## Polar metabolites in hearts of young and aged male mice after LPS endotoxemia with or without TB-peptide (HILIC negative mode)

Male C57BL/6J mice aged 10 weeks or 24 months were given intraperitoneal lipopolysaccharide (LPS) or a PBS sham. Some also received the Beclin-1-activating TB-peptide, which promotes autophagy, 30 minutes after LPS. Heart tissue was taken 18 hours after challenge for targeted HILIC mass spectrometry in negative ion mode, which covers sugars, sugar phosphates, organic acids and nucleotides. LPS doses differed by age (1 mg/kg aged, 3 mg/kg young) so that both groups developed similar cardiac dysfunction.

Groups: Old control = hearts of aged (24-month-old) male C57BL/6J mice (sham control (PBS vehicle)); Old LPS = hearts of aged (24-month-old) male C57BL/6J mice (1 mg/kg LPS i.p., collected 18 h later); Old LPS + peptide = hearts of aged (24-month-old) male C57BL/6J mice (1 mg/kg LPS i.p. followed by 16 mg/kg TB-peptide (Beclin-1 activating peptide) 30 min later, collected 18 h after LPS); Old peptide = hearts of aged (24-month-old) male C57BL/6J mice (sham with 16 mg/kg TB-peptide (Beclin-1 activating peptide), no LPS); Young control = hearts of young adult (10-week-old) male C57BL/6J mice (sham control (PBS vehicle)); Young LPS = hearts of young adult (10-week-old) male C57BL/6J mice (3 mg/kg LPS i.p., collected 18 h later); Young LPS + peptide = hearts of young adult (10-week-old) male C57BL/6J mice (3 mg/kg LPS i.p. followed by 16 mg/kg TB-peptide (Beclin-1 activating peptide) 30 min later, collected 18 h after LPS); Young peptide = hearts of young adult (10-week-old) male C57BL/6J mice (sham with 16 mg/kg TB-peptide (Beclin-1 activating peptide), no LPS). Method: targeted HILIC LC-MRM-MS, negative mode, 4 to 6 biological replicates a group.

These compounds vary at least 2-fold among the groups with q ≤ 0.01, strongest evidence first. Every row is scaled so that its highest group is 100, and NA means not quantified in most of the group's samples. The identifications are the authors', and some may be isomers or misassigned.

| name | Old control | Old LPS | Old LPS + peptide | Old peptide | Young control | Young LPS | Young LPS + peptide | Young peptide |
| --- | --- | --- | --- | --- | --- | --- | --- | --- |
| Azelaic acid | 15 | 100 | 66 | 16 | 3 | 4 | 3 | 2 |
| Pseudouridine | 11 | 63 | 100 | 9 | 8 | 44 | 12 | 8 |
| N-Acetylglycine | 24 | 57 | 81 | 41 | 18 | 100 | 40 | 15 |
| Allantoin | 10 | 52 | 100 | 9 | 9 | 29 | 14 | 9 |
| 2-Hydroxyisobutyric acid or 2-Hydroxybutyric acid | 26 | 52 | 100 | 41 | 17 | 65 | 43 | 15 |
| UDP-Glucose | 45 | 40 | 90 | 19 | 87 | 8 | 8 | 100 |
| Indoxyl sulfate | 20 | 65 | 100 | 11 | 11 | 14 | 7 | 27 |
| Adenine | 28 | 14 | 15 | 21 | 100 | 19 | 21 | 61 |
| N-Carbamoyl-beta-alanine | 8 | 49 | 100 | 9 | 15 | 46 | 15 | 9 |
| Lactose or Trehalose | 80 | 73 | 100 | 91 | 25 | 47 | 38 | 20 |
| Isovalerylglycine | 35 | 51 | 77 | 17 | 23 | 100 | 9 | 18 |
| Suberic acid | 27 | 100 | 44 | 25 | 17 | 27 | 15 | 16 |
| 3-Hydroxyisovaleric acid | 32 | 64 | 100 | 28 | 29 | 67 | 27 | 25 |
| Orotic acid | 57 | 55 | 100 | 39 | 34 | 25 | 31 | 32 |
| Uracil | 47 | 75 | 86 | 40 | 42 | 100 | 67 | 43 |
| 2-Aminoadipic acid | 21 | 20 | 100 | 17 | 28 | 73 | 65 | 24 |
| Hexose phosphate | 32 | 56 | 61 | 41 | 21 | 100 | 62 | 18 |
| Glucose 6-phosphate | 32 | 58 | 57 | 45 | 24 | 100 | 67 | 21 |
| Glucose | 100 | 52 | 51 | 76 | 35 | 51 | 36 | 28 |
| Cystathionine | 34 | 41 | 100 | 27 | 26 | 43 | 37 | 33 |
| 3-Hydroxy-3-methylglutaric acid | 58 | 64 | 100 | 56 | 40 | 47 | 38 | 26 |
| Arabitol or Xylitol | 83 | 72 | 100 | 55 | 63 | 45 | 33 | 77 |
| 3-Hydroxybutyric acid | 24 | 41 | 100 | 47 | 23 | 92 | 62 | 31 |
| N-Acetylaspartylglutamic acid | 33 | 18 | 25 | 20 | 100 | 47 | 52 | 36 |
| trans-Aconitic acid | 99 | 53 | 86 | 100 | 31 | 50 | 38 | 36 |
| Pantothenic acid | 70 | 66 | 83 | 66 | 75 | 32 | 100 | 89 |
| Glutaric acid | 36 | 47 | 100 | 27 | 46 | 44 | 46 | 38 |
| N-Acetylglutamic acid | 41 | 37 | 100 | 31 | 28 | 29 | 29 | 24 |
| Glutathione disulfide | 100 | 65 | 83 | 76 | 76 | 49 | 58 | 91 |
| Sedoheptulose 7-phosphate | 43 | 59 | 62 | 49 | 47 | 100 | 80 | 39 |
| Oxaloacetic acid | 49 | 71 | 100 | 50 | 52 | 72 | 84 | 46 |
| NADH | 100 | 77 | 100 | 48 | 58 | 51 | 65 | 96 |
| dTMP | 68 | 58 | 100 | 57 | 55 | 47 | 56 | 79 |

Azelaic and suberic acids are highest in aged hearts after LPS and stay low in all young groups. These dicarboxylic acids arise from omega-oxidation of fatty acids. Pseudouridine, allantoin and N-carbamoyl-beta-alanine rise after LPS, especially in aged mice, and indoxyl sulfate rises in aged hearts after LPS, consistent with reduced renal clearance and oxidative stress during endotoxemia. In young hearts, LPS raises glucose 6-phosphate while UDP-glucose falls sharply with or without peptide, pointing to altered glucose handling.